== Liver phosphoproteome of lean and diet-induced obese mice treated with a long-acting glucagon analogue, with and without the glucagon receptor [1-62 of 752] ==

Liver phosphopeptides were enriched by Ti-IMAC and measured by label-free mass spectrometry. The mice were on chow or high-fat diet and received vehicle or a long-acting glucagon analogue, and the high-fat groups include mice lacking the glucagon receptor. Glucagon acts through cAMP and protein kinase A, and the study proposes that in obese liver the analogue lowers PDE4B/4D and so prolongs this signalling.

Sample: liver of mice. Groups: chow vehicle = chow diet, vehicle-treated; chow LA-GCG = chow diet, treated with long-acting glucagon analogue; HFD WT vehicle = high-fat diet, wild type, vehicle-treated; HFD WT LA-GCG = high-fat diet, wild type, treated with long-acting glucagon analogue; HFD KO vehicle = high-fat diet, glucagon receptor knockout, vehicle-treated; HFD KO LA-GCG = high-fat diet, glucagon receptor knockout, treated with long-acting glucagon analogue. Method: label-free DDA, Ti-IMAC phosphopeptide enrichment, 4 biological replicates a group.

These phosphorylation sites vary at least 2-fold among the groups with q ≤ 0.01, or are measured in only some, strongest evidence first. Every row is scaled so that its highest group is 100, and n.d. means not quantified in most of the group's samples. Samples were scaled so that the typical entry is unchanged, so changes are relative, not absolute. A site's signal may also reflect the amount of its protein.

Acacb S1332 (Acetyl-CoA carboxylase 2) [E9Q4Z2]: chow vehicle = 39, chow LA-GCG = 7, HFD WT vehicle = 23, HFD WT LA-GCG = 4, HFD KO vehicle = 67, HFD KO LA-GCG = 100; Slc38a3 S51 (Sodium-coupled neutral amino acid transporter 3) [Q9DCP2]: chow vehicle = 13, chow LA-GCG = 100, HFD WT vehicle = 14, HFD WT LA-GCG = 58, HFD KO vehicle = 4, HFD KO LA-GCG = 8; Ass1 T174 (Argininosuccinate synthase) [P16460]: chow vehicle = 23, chow LA-GCG = 100, HFD WT vehicle = 9, HFD WT LA-GCG = 66, HFD KO vehicle = 4, HFD KO LA-GCG = 4; Lrrfip1 S614 (Leucine-rich repeat flightless-interacting protein 1) [Q3UZ39]: chow vehicle = 8, chow LA-GCG = 100, HFD WT vehicle = 5, HFD WT LA-GCG = 68, HFD KO vehicle = 8, HFD KO LA-GCG = 5; Hmgcs2 S456 (Hydroxymethylglutaryl-CoA synthase, mitochondrial) [P54869]: chow vehicle = 7, chow LA-GCG = 59, HFD WT vehicle = 17, HFD WT LA-GCG = 100, HFD KO vehicle = 5, HFD KO LA-GCG = 6; Crk S125 (Adapter molecule crk) [Q64010]: chow vehicle = 12, chow LA-GCG = 100, HFD WT vehicle = 11, HFD WT LA-GCG = 70, HFD KO vehicle = 13, HFD KO LA-GCG = 12; Afdn S188 (Afadin) [Q9QZQ1]: chow vehicle = 15, chow LA-GCG = 100, HFD WT vehicle = 10, HFD WT LA-GCG = 84, HFD KO vehicle = 6, HFD KO LA-GCG = 7; Slc7a2 S463 (Cationic amino acid transporter 2) [P18581]: chow vehicle = 10, chow LA-GCG = 100, HFD WT vehicle = 7, HFD WT LA-GCG = 63, HFD KO vehicle = n.d., HFD KO LA-GCG = 8; Dync1h1 S1228 (Cytoplasmic dynein 1 heavy chain 1) [Q9JHU4]: chow vehicle = 15, chow LA-GCG = 100, HFD WT vehicle = 16, HFD WT LA-GCG = 87, HFD KO vehicle = 9, HFD KO LA-GCG = 10; Osbpl3 S272 (Oxysterol-binding protein-related protein 3) [Q9DBS9]: chow vehicle = 7, chow LA-GCG = 5, HFD WT vehicle = 69, HFD WT LA-GCG = 21, HFD KO vehicle = 100, HFD KO LA-GCG = 77; Pgm1 S408 (Phosphoglucomutase-1) [Q9D0F9]: chow vehicle = 12, chow LA-GCG = 100, HFD WT vehicle = 10, HFD WT LA-GCG = 61, HFD KO vehicle = 6, HFD KO LA-GCG = 8; Abcc6 S490 (ATP-binding cassette sub-family C member 6) [Q9R1S7]: chow vehicle = 20, chow LA-GCG = 100, HFD WT vehicle = 22, HFD WT LA-GCG = 78, HFD KO vehicle = 11, HFD KO LA-GCG = 12; Hal S648 (Histidine ammonia-lyase) [P35492]: chow vehicle = 16, chow LA-GCG = 100, HFD WT vehicle = 9, HFD WT LA-GCG = 47, HFD KO vehicle = 4, HFD KO LA-GCG = 5; Uqcrc1 S212 (Cytochrome b-c1 complex subunit 1, mitochondrial) [Q9CZ13]: chow vehicle = 19, chow LA-GCG = 100, HFD WT vehicle = 15, HFD WT LA-GCG = 53, HFD KO vehicle = 8, HFD KO LA-GCG = 6; Abcg5 S21 (ATP-binding cassette sub-family G member 5) [Q99PE8]: chow vehicle = 4, chow LA-GCG = 100, HFD WT vehicle = 11, HFD WT LA-GCG = 21, HFD KO vehicle = 12, HFD KO LA-GCG = 14; Slc38a3 S53 (Sodium-coupled neutral amino acid transporter 3) [Q9DCP2]: chow vehicle = 15, chow LA-GCG = 100, HFD WT vehicle = 11, HFD WT LA-GCG = 34, HFD KO vehicle = 4, HFD KO LA-GCG = 6; Cps1 S418 (Carbamoyl-phosphate synthase [ammonia], mitochondrial) [Q8C196]: chow vehicle = 22, chow LA-GCG = 100, HFD WT vehicle = 8, HFD WT LA-GCG = 11, HFD KO vehicle = 10, HFD KO LA-GCG = 12; Hsp90ab1 S452 (Heat shock protein HSP 90-beta) [P11499]: chow vehicle = 9, chow LA-GCG = 48, HFD WT vehicle = 9, HFD WT LA-GCG = 100, HFD KO vehicle = 4, HFD KO LA-GCG = 8; Ociad1 S123 (OCIA domain-containing protein 1) [Q9CRD0]: chow vehicle = 17, chow LA-GCG = 84, HFD WT vehicle = 20, HFD WT LA-GCG = 100, HFD KO vehicle = 10, HFD KO LA-GCG = 11; Cps1 S1203 (Carbamoyl-phosphate synthase [ammonia], mitochondrial) [Q8C196]: chow vehicle = 66, chow LA-GCG = 100, HFD WT vehicle = 28, HFD WT LA-GCG = 36, HFD KO vehicle = 11, HFD KO LA-GCG = 13; Mme S6 (Neprilysin) [Q61391]: chow vehicle = 27, chow LA-GCG = 5, HFD WT vehicle = 46, HFD WT LA-GCG = 10, HFD KO vehicle = 100, HFD KO LA-GCG = 59; Bloc1s5 S23 (Biogenesis of lysosome-related organelles complex 1 subunit 5) [Q8R015]: chow vehicle = 13, chow LA-GCG = 100, HFD WT vehicle = 17, HFD WT LA-GCG = 95, HFD KO vehicle = 7, HFD KO LA-GCG = 13; Kars1 S393 (Lysine--tRNA ligase) [Q99MN1]: chow vehicle = 19, chow LA-GCG = 100, HFD WT vehicle = 13, HFD WT LA-GCG = 86, HFD KO vehicle = 8, HFD KO LA-GCG = 13; Gjb1 S266 (Gap junction beta-1 protein) [P28230]: chow vehicle = 100, chow LA-GCG = 13, HFD WT vehicle = 77, HFD WT LA-GCG = 13, HFD KO vehicle = 57, HFD KO LA-GCG = 79; Mdh1 S241 (Malate dehydrogenase, cytoplasmic) [P14152]: chow vehicle = 17, chow LA-GCG = 100, HFD WT vehicle = 15, HFD WT LA-GCG = 73, HFD KO vehicle = 9, HFD KO LA-GCG = 9; Aldh1l1/Aldh1l2 S671 (Cytosolic 10-formyltetrahydrofolate dehydrogenase) [Q8R0Y6]: chow vehicle = 18, chow LA-GCG = 100, HFD WT vehicle = 12, HFD WT LA-GCG = 36, HFD KO vehicle = 6, HFD KO LA-GCG = 7; Ctnnd1 T916 (Catenin delta-1) [P30999]: chow vehicle = 8, chow LA-GCG = 100, HFD WT vehicle = 8, HFD WT LA-GCG = 34, HFD KO vehicle = 6, HFD KO LA-GCG = 5; Sarg S397 (Specifically androgen-regulated gene protein) [Q8BI29]: chow vehicle = 6, chow LA-GCG = 100, HFD WT vehicle = 12, HFD WT LA-GCG = 36, HFD KO vehicle = n.d., HFD KO LA-GCG = n.d.; Acacb S185 (Acetyl-CoA carboxylase 2) [E9Q4Z2]: chow vehicle = 40, chow LA-GCG = 10, HFD WT vehicle = 52, HFD WT LA-GCG = 9, HFD KO vehicle = 65, HFD KO LA-GCG = 100.
Acss2 S267 (Acetyl-coenzyme A synthetase, cytoplasmic) [Q9QXG4]: chow vehicle = 68, chow LA-GCG = 26, HFD WT vehicle = 36, HFD WT LA-GCG = 9, HFD KO vehicle = 64, HFD KO LA-GCG = 100; Mid1ip1 S110 (Mid1-interacting protein 1) [Q9CQ20]: chow vehicle = 29, chow LA-GCG = 28, HFD WT vehicle = 36, HFD WT LA-GCG = 8, HFD KO vehicle = 71, HFD KO LA-GCG = 100; Cbr1 S30 (Carbonyl reductase [NADPH] 1) [P48758]: chow vehicle = 9, chow LA-GCG = 100, HFD WT vehicle = 11, HFD WT LA-GCG = 74, HFD KO vehicle = 6, HFD KO LA-GCG = 10; Tnpo3 T578 (Transportin-3) [Q6P2B1]: chow vehicle = 13, chow LA-GCG = 100, HFD WT vehicle = 8, HFD WT LA-GCG = 51, HFD KO vehicle = 10, HFD KO LA-GCG = 7; Cps1 S1159 (Carbamoyl-phosphate synthase [ammonia], mitochondrial) [Q8C196]: chow vehicle = 35, chow LA-GCG = 100, HFD WT vehicle = 16, HFD WT LA-GCG = 35, HFD KO vehicle = 13, HFD KO LA-GCG = 8; Acbd5 S418 (Acyl-CoA-binding domain-containing protein 5) [Q5XG73]: chow vehicle = 10, chow LA-GCG = 100, HFD WT vehicle = 16, HFD WT LA-GCG = 68, HFD KO vehicle = 7, HFD KO LA-GCG = 11; Arhgef16 S234 (Rho guanine nucleotide exchange factor 16) [Q3U5C8]: chow vehicle = 44, chow LA-GCG = 12, HFD WT vehicle = 42, HFD WT LA-GCG = 18, HFD KO vehicle = 100, HFD KO LA-GCG = 85; Rpl30 S10 (Large ribosomal subunit protein eL30) [P62889]: chow vehicle = 15, chow LA-GCG = 100, HFD WT vehicle = 16, HFD WT LA-GCG = 78, HFD KO vehicle = 11, HFD KO LA-GCG = n.d.; Fabp1 S11 (Fatty acid-binding protein, liver) [P12710]: chow vehicle = 44, chow LA-GCG = 8, HFD WT vehicle = 45, HFD WT LA-GCG = 14, HFD KO vehicle = 100, HFD KO LA-GCG = 64; Slc7a2 S645 (Cationic amino acid transporter 2) [P18581]: chow vehicle = 14, chow LA-GCG = 100, HFD WT vehicle = 11, HFD WT LA-GCG = 54, HFD KO vehicle = 8, HFD KO LA-GCG = 7; Prkag2 S90 (5'-AMP-activated protein kinase subunit gamma-2) [Q91WG5]: chow vehicle = 36, chow LA-GCG = 21, HFD WT vehicle = 74, HFD WT LA-GCG = 8, HFD KO vehicle = 100, HFD KO LA-GCG = 60; Ndrg2 S353 (Protein NDRG2) [Q9QYG0]: chow vehicle = 53, chow LA-GCG = 100, HFD WT vehicle = 19, HFD WT LA-GCG = 42, HFD KO vehicle = 10, HFD KO LA-GCG = 8; Ces2e S552 (Pyrethroid hydrolase Ces2e) [Q8BK48]: chow vehicle = 83, chow LA-GCG = 14, HFD WT vehicle = 100, HFD WT LA-GCG = 56, HFD KO vehicle = 85, HFD KO LA-GCG = 85; Abcg5 S24 (ATP-binding cassette sub-family G member 5) [Q99PE8]: chow vehicle = 11, chow LA-GCG = 100, HFD WT vehicle = 10, HFD WT LA-GCG = 35, HFD KO vehicle = 7, HFD KO LA-GCG = 6; Iqgap2 S16 (Ras GTPase-activating-like protein IQGAP2) [Q3UQ44]: chow vehicle = 19, chow LA-GCG = 100, HFD WT vehicle = 21, HFD WT LA-GCG = 63, HFD KO vehicle = 17, HFD KO LA-GCG = 21; Hmgcs1 S495 (Hydroxymethylglutaryl-CoA synthase, cytoplasmic) [Q8JZK9]: chow vehicle = 30, chow LA-GCG = 9, HFD WT vehicle = 27, HFD WT LA-GCG = 4, HFD KO vehicle = 80, HFD KO LA-GCG = 100; Tex2 S591 (Testis-expressed protein 2) [Q6ZPJ0]: chow vehicle = 17, chow LA-GCG = 100, HFD WT vehicle = 15, HFD WT LA-GCG = 72, HFD KO vehicle = 12, HFD KO LA-GCG = 14; Itih2 S60 (Inter-alpha-trypsin inhibitor heavy chain H2) [Q61703]: chow vehicle = 23, chow LA-GCG = 85, HFD WT vehicle = 30, HFD WT LA-GCG = 100, HFD KO vehicle = 30, HFD KO LA-GCG = 29; Mylk S355 (Myosin light chain kinase, smooth muscle) [Q6PDN3]: chow vehicle = 69, chow LA-GCG = 15, HFD WT vehicle = 74, HFD WT LA-GCG = 20, HFD KO vehicle = 98, HFD KO LA-GCG = 100; Osbpl8 T774 (Oxysterol-binding protein-related protein 8) [B9EJ86]: chow vehicle = 82, chow LA-GCG = 11, HFD WT vehicle = 82, HFD WT LA-GCG = 27, HFD KO vehicle = 100, HFD KO LA-GCG = 76; Jmy S58 (Junction-mediating and -regulatory protein) [Q9QXM1]: chow vehicle = 18, chow LA-GCG = 100, HFD WT vehicle = 17, HFD WT LA-GCG = 82, HFD KO vehicle = 16, HFD KO LA-GCG = 16; Acacb S212 (Acetyl-CoA carboxylase 2) [E9Q4Z2]: chow vehicle = 74, chow LA-GCG = 15, HFD WT vehicle = 28, HFD WT LA-GCG = 9, HFD KO vehicle = 46, HFD KO LA-GCG = 100; Snx3 S72 (Sorting nexin-3) [O70492]: chow vehicle = 16, chow LA-GCG = 100, HFD WT vehicle = 23, HFD WT LA-GCG = 63, HFD KO vehicle = 27, HFD KO LA-GCG = 21; Phka2 S1044 (Phosphorylase b kinase regulatory subunit alpha, liver isoform) [Q8BWJ3]: chow vehicle = 36, chow LA-GCG = 15, HFD WT vehicle = 53, HFD WT LA-GCG = 14, HFD KO vehicle = 73, HFD KO LA-GCG = 100; Ilvbl S369 (2-hydroxyacyl-CoA lyase 2) [Q8BU33]: chow vehicle = 18, chow LA-GCG = 100, HFD WT vehicle = 17, HFD WT LA-GCG = 91, HFD KO vehicle = 11, HFD KO LA-GCG = 10; Sec14l1 S578 (SEC14-like protein 1) [A8Y5H7]: chow vehicle = 21, chow LA-GCG = 84, HFD WT vehicle = 15, HFD WT LA-GCG = 100, HFD KO vehicle = 13, HFD KO LA-GCG = 18; Hspa9 S662 (Stress-70 protein, mitochondrial) [P38647]: chow vehicle = 24, chow LA-GCG = 66, HFD WT vehicle = 41, HFD WT LA-GCG = 100, HFD KO vehicle = 24, HFD KO LA-GCG = 18; Ass1 S177 (Argininosuccinate synthase) [P16460]: chow vehicle = 33, chow LA-GCG = 100, HFD WT vehicle = 18, HFD WT LA-GCG = 60, HFD KO vehicle = 9, HFD KO LA-GCG = 10; Copb2 S860 (Coatomer subunit beta') [O55029]: chow vehicle = 78, chow LA-GCG = 18, HFD WT vehicle = 83, HFD WT LA-GCG = 21, HFD KO vehicle = 100, HFD KO LA-GCG = 93.
Hsd17b13 S33 (17-beta-hydroxysteroid dehydrogenase 13) [Q8VCR2]: chow vehicle = 12, chow LA-GCG = 78, HFD WT vehicle = 32, HFD WT LA-GCG = 100, HFD KO vehicle = 9, HFD KO LA-GCG = 11; Ibtk S1084 (Inhibitor of Bruton tyrosine kinase) [Q6ZPR6]: chow vehicle = 41, chow LA-GCG = 18, HFD WT vehicle = 63, HFD WT LA-GCG = 32, HFD KO vehicle = 93, HFD KO LA-GCG = 100; Sepsecs S14 (O-phosphoseryl-tRNA(Sec) selenium transferase) [Q6P6M7]: chow vehicle = 21, chow LA-GCG = 100, HFD WT vehicle = 20, HFD WT LA-GCG = 77, HFD KO vehicle = 13, HFD KO LA-GCG = 18; Slc1a2 S530 (Excitatory amino acid transporter 2) [P43006]: chow vehicle = 15, chow LA-GCG = 100, HFD WT vehicle = 19, HFD WT LA-GCG = 100, HFD KO vehicle = 9, HFD KO LA-GCG = 24.

Many sites rise with the analogue on both diets and stay low in receptor-knockout livers, including sites on Crk, afadin, dynein heavy chain, Hmgcs2 and the urea-cycle enzyme Ass1. These site intensities are not corrected for protein amount, so sites on proteins that glucagon itself induces, such as Slc38a3, histidine ammonia-lyase and Cps1, may largely reflect more protein. The Acacb S1332 site is lowest in treated wild-type livers, in line with the fall in the protein.